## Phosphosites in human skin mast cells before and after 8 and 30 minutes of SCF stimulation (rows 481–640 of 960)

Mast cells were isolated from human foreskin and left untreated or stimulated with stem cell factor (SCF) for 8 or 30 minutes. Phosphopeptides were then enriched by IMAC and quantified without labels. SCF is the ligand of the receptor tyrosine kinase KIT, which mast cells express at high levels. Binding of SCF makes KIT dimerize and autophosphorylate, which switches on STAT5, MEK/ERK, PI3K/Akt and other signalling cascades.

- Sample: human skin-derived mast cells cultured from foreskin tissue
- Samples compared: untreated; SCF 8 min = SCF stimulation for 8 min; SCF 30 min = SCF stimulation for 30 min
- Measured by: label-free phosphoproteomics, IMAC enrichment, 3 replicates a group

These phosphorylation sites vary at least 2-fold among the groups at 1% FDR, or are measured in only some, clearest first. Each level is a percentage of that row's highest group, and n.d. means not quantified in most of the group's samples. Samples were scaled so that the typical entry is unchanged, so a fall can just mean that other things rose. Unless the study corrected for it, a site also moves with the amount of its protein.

| Gene | Residue | Accession | Protein name | untreated | SCF 8 min | SCF 30 min |
| --- | --- | --- | --- | --- | --- | --- |
| TPPP | S160 | O94811 | Tubulin polymerization-promoting protein | 100 | 28 | 24 |
| SAMSN1 | S74 | Q9NSI8 | SAM domain-containing protein SAMSN-1 | 32 | 100 | 80 |
| MANBA | S146 and/or Y150 | O00462 | Beta-mannosidase | 100 | 60 | 26 |
| LIMD1 | S272 | Q9UGP4 | LIM domain-containing protein 1 | 100 | 29 | 43 |
| MINK1 | S778 | Q8N4C8 | Misshapen-like kinase 1 | 100 | n.d. | 21 |
| MKI67 | S2223 | P46013 | Proliferation marker protein Ki-67 | 28 | 73 | 100 |
| ACIN1 | S990 | Q9UKV3 | Apoptotic chromatin condensation inducer in the nucleus | 28 | 75 | 100 |
| DOCK11 | S1237 | Q5JSL3 | Dedicator of cytokinesis protein 11 | 100 | 43 | 31 |
| SH2D3C | S22 | Q8N5H7 | SH2 domain-containing protein 3C | 100 | 34 | 41 |
| NUMA1 | S271 | Q14980 | Nuclear mitotic apparatus protein 1 | 31 | 53 | 100 |
| PPP1R18 | S368 | Q6NYC8 | Phostensin | 27 | 45 | 100 |
| DKFZp586F0420 | S70 | Q9UG54 | Mitogen-activated protein kinase kinase kinase 7 | 34 | 95 | 100 |
| STAT5B | S193 | P51692 | Signal transducer and activator of transcription 5B | 29 | 44 | 100 |
| NOTCH2 | S1778 | Q04721 | Neurogenic locus notch homolog protein 2 | 21 | 81 | 100 |
| MDC1 | S1775 | Q14676 | Mediator of DNA damage checkpoint protein 1 | 30 | 94 | 100 |
| PIKFYVE | S1754 | Q9Y2I7 | 1-phosphatidylinositol 3-phosphate 5-kinase | 100 | 32 | 33 |
| STX7 | S131 | O15400 | Syntaxin-7 | 25 | 72 | 100 |
| PPP3CB | S471 | P16298 | Serine/threonine-protein phosphatase 2B catalytic subunit beta isoform | 28 | 59 | 100 |
| BCAS3 | S480 | Q9H6U6 | BCAS3 microtubule associated cell migration factor | 100 | 24 | n.d. |
| PLCL2 | S17 | Q9UPR0 | Inactive phospholipase C-like protein 2 | 33 | 91 | 100 |
| HYCC2 | S430 | Q8IXS8 | Hyccin 2 | 30 | 100 | 86 |
| CEP170 | S1160 | Q5SW79 | Centrosomal protein of 170 kDa | 28 | 83 | 100 |
| ABI2 | S368 | Q9NYB9 | Abl interactor 2 | 100 | 37 | 29 |
| LMNB1 | S23 | P20700 | Lamin-B1 | 33 | 60 | 100 |
| ATXN2 | S728 | Q99700 | Ataxin-2 | 100 | 22 | 23 |
| SRSF1 | S199 | Q07955 | Serine/arginine-rich splicing factor 1 | 100 | 38 | 34 |
| MICALL1 | S578 | Q8N3F8 | MICAL-like protein 1 | 100 | 23 | 30 |
| NUFIP2 | S629 | Q7Z417 | FMR1-interacting protein NUFIP2 | 27 | 68 | 100 |
| SRSF11 | S207 | Q05519 | Serine/arginine-rich splicing factor 11 | 28 | 75 | 100 |
| SIGLEC8 | S421 | Q9NYZ4 | Sialic acid-binding Ig-like lectin 8 | 20 | 100 | 89 |
| RALGAPB | T379 | Q86X10 | Ral GTPase-activating protein subunit beta | 100 | 36 | 29 |
| EIF4EBP2 | T46 | Q13542 | Eukaryotic translation initiation factor 4E-binding protein 2 | 20 | n.d. | 100 |
| SENP1 | S157 | Q9P0U3 | Sentrin-specific protease 1 | 31 | 85 | 100 |
| BBX | S159 | Q8WY36 | HMG box transcription factor BBX | 24 | 79 | 100 |
| EHBP1L1 | S310 | Q8N3D4 | EH domain-binding protein 1-like protein 1 | 27 | 100 | 89 |
| APPL1 | S401 | Q9UKG1 | DCC-interacting protein 13-alpha | 100 | 35 | 32 |
| MRGPRX2 | T321 | Q96LB1 | Mas-related G-protein coupled receptor member X2 | 100 | 51 | 27 |
| ACIN1 | S863 | Q9UKV3 | Apoptotic chromatin condensation inducer in the nucleus | 24 | 99 | 100 |
| SRRM2 | S2694 | Q9UQ35 | Serine/arginine repetitive matrix protein 2 | 100 | 62 | 30 |
| ARL6IP4 | S182 | Q66PJ3 | ADP-ribosylation factor-like protein 6-interacting protein 4 | 100 | 26 | 26 |
| CCDC6 | S244 | Q16204 | Coiled-coil domain-containing protein 6 | 35 | 82 | 100 |
| DNPH1 | S169 | O43598 | 2'-deoxynucleoside 5'-phosphate N-hydrolase 1 | 34 | 62 | 100 |
| IRS2 | S620 | Q9Y4H2 | Insulin receptor substrate 2 | 31 | 68 | 100 |
| ZNF318 | S2091 | Q5VUA4 | Zinc finger protein 318 | 100 | 71 | 26 |
| CARMIL1 | S1261 | Q5VZK9 | F-actin-uncapping protein LRRC16A | 28 | 77 | 100 |
| LRMP | S1269 | A0A1B0GU45 | Lymphoid-restricted membrane protein | 29 | n.d. | 100 |
| DPF2 | S142 | Q92785 | Zinc finger protein ubi-d4 | 100 | 58 | 31 |
| WDR44 | S344 | Q5JSH3 | WD repeat-containing protein 44 | 100 | 22 | n.d. |
| RBM26 | S616 | Q5T8P6 | RNA-binding protein 26 | 28 | 43 | 100 |
| STK11IP | S599 | Q8N1F8 | Serine/threonine-protein kinase 11-interacting protein | 27 | 56 | 100 |
| SEC61B | S49 | P60468 | Protein transport protein Sec61 subunit beta | 30 | 61 | 100 |
| PSMA5 | S16 | P28066 | Proteasome subunit alpha type-5 | 28 | 49 | 100 |
| ARL6IP6 | S80 | Q8N6S5 | ADP-ribosylation factor-like protein 6-interacting protein 6 | 26 | 66 | 100 |
| MAP4K1 | S421 | Q92918 | Mitogen-activated protein kinase kinase kinase kinase 1 | 29 | 66 | 100 |
| SRSF1 | S201 | Q07955 | Serine/arginine-rich splicing factor 1 | 100 | 39 | 35 |
| MPRIP | S362 | Q6WCQ1 | Myosin phosphatase Rho-interacting protein | 100 | 24 | n.d. |
| CIC | S1340 | Q96RK0 | Protein capicua homolog | 27 | 100 | 63 |
| SYNRG | S752 | Q9UMZ2 | Synergin gamma | 26 | 100 | 92 |
| GCSAML | Y110 | Q5JQS6 | Germinal center-associated signaling and motility-like protein | 33 | 95 | 100 |
| EEIG1 | S373 | Q5T9C2 | Early estrogen-induced gene 1 protein | 31 | 100 | 94 |
| PHC3 | S801 | E7EX82 | Polyhomeotic-like protein 3 | 26 | 100 | 68 |
| TNS1 | S1401 | Q9HBL0 | Tensin-1 | 100 | 30 | n.d. |
| HSPB1 | S65 | P04792 | Heat shock protein beta-1 | 30 | 78 | 100 |
| GTF2I | T703 | P78347 | General transcription factor II-I | n.d. | 100 | 31 |
| DYNC1LI1 | S510 | Q9Y6G9 | Cytoplasmic dynein 1 light intermediate chain 1 | 30 | 100 | 98 |
| SRSF6 | S314 | Q13247 | Serine/arginine-rich splicing factor 6 | 100 | 42 | 30 |
| NIBAN1 | S602 | Q9BZQ8 | Protein Niban 1 | 28 | 100 | 85 |
| SAMSN1 | S90 | Q9NSI8 | SAM domain-containing protein SAMSN-1 | 31 | 100 | 73 |
| DOK1 | S460 | Q99704 | Docking protein 1 | 100 | 31 | 51 |
| CAMK1 | T177 | Q14012 | Calcium/calmodulin-dependent protein kinase type 1 | n.d. | 100 | 29 |
| TBC1D10B | T152 | Q4KMP7 | TBC1 domain family member 10B | 100 | n.d. | 27 |
| MYO9B | S1356 | Q13459 | Unconventional myosin-IXb | 100 | 38 | 32 |
| MARK2 | S456 | Q7KZI7 | Serine/threonine-protein kinase MARK2 | 100 | 35 | 45 |
| CASC3 | S148 | O15234 | Protein CASC3 | 100 | 45 | 34 |
| SCAF11 | S1169 | Q99590 | Protein SCAF11 | 29 | 100 | 83 |
| BAG3 | S377 | O95817 | BAG family molecular chaperone regulator 3 | 33 | 100 | 90 |
| RAB44 | S745 | Q7Z6P3 | Ras-related protein Rab-44 | 100 | 33 | 32 |
| LAT2 | S135 | Q9GZY6 | Linker for activation of T-cells family member 2 | 100 | 36 | 40 |
| RAPGEF2 | S960 | Q9Y4G8 | Rap guanine nucleotide exchange factor 2 | 28 | 92 | 100 |
| SYTL2 | S278 | Q9HCH5 | Synaptotagmin-like protein 2 | 29 | 100 | 100 |
| CCM2 | S287 | Q9BSQ5 | Cerebral cavernous malformations 2 protein | 28 | 61 | 100 |
| ARHGAP45 | S23 | Q92619 | Rho GTPase-activating protein 45 | 100 | 35 | 36 |
| ITSN2 | S867 | A0A087WVF7 | Intersectin-2 | 100 | 28 | 28 |
| NECAP2 | T182 | Q9NVZ3 | Adaptin ear-binding coat-associated protein 2 | 24 | 97 | 100 |
| MAP3K1 | S1018 | Q13233 | Mitogen-activated protein kinase kinase kinase 1 | 100 | n.d. | 27 |
| RAB12 | S21 | Q6IQ22 | Ras-related protein Rab-12 | 100 | 30 | 39 |
| CD274 | S283 | Q9NZQ7 | Programmed cell death 1 ligand 1 | 100 | 69 | 34 |
| SH3KBP1 | S410 | Q96B97 | SH3 domain-containing kinase-binding protein 1 | 100 | 34 | 27 |
| RASAL3 | S865 | Q86YV0 | RAS protein activator like-3 | 27 | 86 | 100 |
| PCLO | S1349 | Q9Y6V0 | Protein piccolo | 100 | 61 | 37 |
| RAVER1 | T463 | Q8IY67 | Ribonucleoprotein PTB-binding 1 | 32 | 100 | 88 |
| NFATC2 | S363 | Q13469 | Nuclear factor of activated T-cells, cytoplasmic 2 | 36 | 100 | 100 |
| HDC | S586 | P19113 | Histidine decarboxylase | 30 | 100 | 100 |
| SPAG9 | S203 | O60271 | C-Jun-amino-terminal kinase-interacting protein 4 | 32 | 87 | 100 |
| ULK1 | S623 | O75385 | Serine/threonine-protein kinase ULK1 | 25 | 89 | 100 |
| MINDY1 | S441 | Q8N5J2 | Ubiquitin carboxyl-terminal hydrolase MINDY-1 | 33 | 85 | 100 |
| FASN | T2204 | P49327 | Fatty acid synthase | 32 | 57 | 100 |
| RASAL3 | S859 | Q86YV0 | RAS protein activator like-3 | 100 | 38 | 39 |
| TBC1D10B | S678 | Q4KMP7 | TBC1 domain family member 10B | 100 | 39 | 47 |
| RNF31 | S466 | Q96EP0 | E3 ubiquitin-protein ligase RNF31 | 35 | 100 | 83 |
| VAV1 | S780 | P15498 | Proto-oncogene vav | 100 | 31 | 31 |
| PPP1R9B | S100 | Q96SB3 | Neurabin-2 | 32 | 100 | 78 |
| HYCC1 | S433 | Q9BYI3 | Hyccin | 100 | 42 | 29 |
| RABEP1 | S410 | Q15276 | Rab GTPase-binding effector protein 1 | 100 | 31 | 30 |
| TANC1 | S1503 | Q9C0D5 | Protein TANC1 | 100 | 37 | 26 |
| PDHA1 | S232 | P08559 | Pyruvate dehydrogenase E1 component subunit alpha, somatic form, mitochondrial | 100 | 29 | 34 |
| EIF4G2 | T508 | P78344 | Eukaryotic translation initiation factor 4 gamma 2 | 100 | 39 | 34 |
| CHAMP1 | S386 | Q96JM3 | Chromosome alignment-maintaining phosphoprotein 1 | 29 | 95 | 100 |
| AGFG1 | S362 | P52594 | Arf-GAP domain and FG repeat-containing protein 1 | n.d. | 100 | 30 |
| ADD3 | S681 | Q9UEY8 | Gamma-adducin | 100 | 45 | 37 |
| MKI67 | S2344 | P46013 | Proliferation marker protein Ki-67 | 30 | 66 | 100 |
| LIMK1 | S310 | P53667 | LIM domain kinase 1 | 100 | 39 | 35 |
| SLC39A11 | S140 | Q8N1S5 | Zinc transporter ZIP11 | 28 | 67 | 100 |
| DNM1L | S616 | O00429 | Dynamin-1-like protein | 32 | 61 | 100 |
| ATXN2 | S784 | Q99700 | Ataxin-2 | 100 | 28 | 38 |
| PALM2AKAP2 | S951 | Q9Y2D5 | PALM2-AKAP2 fusion protein | 28 | 77 | 100 |
| ZNF777 | S47 | Q9ULD5 | Zinc finger protein 777 | 33 | 69 | 100 |
| BLTP1 | T3996 | Q2LD37 | Bridge-like lipid transfer protein family member 1 | 32 | 68 | 100 |
| MYO9B | T1346 | Q13459 | Unconventional myosin-IXb | 33 | 74 | 100 |
| CD44 | S706 | P16070 | CD44 antigen | 100 | 46 | 25 |
| NSUN5 | S327 | Q96P11 | 28S rRNA (cytosine-C(5))-methyltransferase | 30 | 57 | 100 |
| CIC | S2306 | Q96RK0 | Protein capicua homolog | 26 | 80 | 100 |
| PACS1 | S495 | Q6VY07 | Phosphofurin acidic cluster sorting protein 1 | 100 | 31 | n.d. |
| RPS6KB1 | S447 | P23443 | Ribosomal protein S6 kinase beta-1 | 33 | 100 | 97 |
| NCOR2 | T946 | Q9Y618 | Nuclear receptor corepressor 2 | 31 | 100 | 90 |
| TCOF1 | S967 | Q13428 | Treacle protein | 35 | 100 | 51 |
| WDR44 | T219 | Q5JSH3 | WD repeat-containing protein 44 | 100 | 48 | 33 |
| HCFC1 | S1507 | P51610 | Host cell factor 1 | 29 | 58 | 100 |
| SRGAP2 | S427 | O75044 | SLIT-ROBO Rho GTPase-activating protein 2 | 100 | 39 | 32 |
| OPTN | S206 | Q96CV9 | Optineurin | 30 | 63 | 100 |
| TNS1 | S1281 | Q9HBL0 | Tensin-1 | 100 | 31 | 32 |
| LIMD1 | S316 | Q9UGP4 | LIM domain-containing protein 1 | 37 | 100 | 93 |
| PDCD4 | S313 | Q53EL6 | Programmed cell death protein 4 | 30 | 100 | 57 |
| REPS1 | S272 | Q96D71 | RalBP1-associated Eps domain-containing protein 1 | 26 | 74 | 100 |
| ARHGEF40 | S986 | Q8TER5 | Rho guanine nucleotide exchange factor 40 | 100 | 36 | 35 |
| STAT3 | S727 | P40763 | Signal transducer and activator of transcription 3 | 31 | 100 | 84 |
| RPP30 | S251 | P78346 | Ribonuclease P protein subunit p30 | 29 | 71 | 100 |
| BIN2 | S433 | A0A0A0MT10 | Bridging integrator 2 | 26 | 100 | 65 |
| TNIK | S720 | Q9UKE5 | TRAF2 and NCK-interacting protein kinase | 27 | 56 | 100 |
| CD44 | T720 | P16070 | CD44 antigen | 100 | 55 | 27 |
| ZNF609 | S467 | O15014 | Zinc finger protein 609 | 34 | 100 | 91 |
| PLEKHO2 | S439 | Q8TD55 | Pleckstrin homology domain-containing family O member 2 | 100 | 49 | 32 |
| UBA6 | S36 | A0AVT1 | Ubiquitin-like modifier-activating enzyme 6 | 28 | 100 | 89 |
| RBM33 | S849 | Q96EV2 | RNA-binding protein 33 | 29 | 100 | 76 |
| PRAG1 | S712 | Q86YV5 | Inactive tyrosine-protein kinase PRAG1 | 32 | 49 | 100 |
| RPRD2 | S485 | Q5VT52 | Regulation of nuclear pre-mRNA domain-containing protein 2 | 31 | 63 | 100 |
| HOMER3 | S159 | Q9NSC5 | Homer protein homolog 3 | 38 | 98 | 100 |
| C16orf54 | T71 | Q6UWD8 | Transmembrane protein C16orf54 | 38 | 100 | 72 |
| KIF13B | S1410 | Q9NQT8 | Kinesin-like protein KIF13B | 100 | 36 | 45 |
| KIF18B | S662 | Q86Y91 | Kinesin-like protein KIF18B | 33 | 100 | 81 |
| KANK2 | S19 | Q63ZY3 | KN motif and ankyrin repeat domain-containing protein 2 | 35 | 77 | 100 |
| ARHGEF2 | T679 | Q92974 | Rho guanine nucleotide exchange factor 2 | n.d. | 35 | 100 |
| ANKS1A | S647 | Q92625 | Ankyrin repeat and SAM domain-containing protein 1A | 100 | 31 | 35 |
| RIPK1 | S320 | Q13546 | Receptor-interacting serine/threonine-protein kinase 1 | 36 | 100 | 88 |
| EXOC4 | S32 | Q96A65 | Exocyst complex component 4 | 30 | 100 | 96 |
| ACD | S349 | Q96AP0 | Adrenocortical dysplasia protein homolog | 32 | 60 | 100 |
| SLC2A6 | S23 | Q9UGQ3 | Solute carrier family 2, facilitated glucose transporter member 6 | 30 | 100 | 60 |
| NFATC2 | S737 | Q13469 | Nuclear factor of activated T-cells, cytoplasmic 2 | 31 | 100 | n.d. |
| SCRIB | S772 | A0A0G2JMS7 | Protein scribble homolog | 36 | 88 | 100 |
| PPP1R18 | S224 | Q6NYC8 | Phostensin | 33 | 49 | 100 |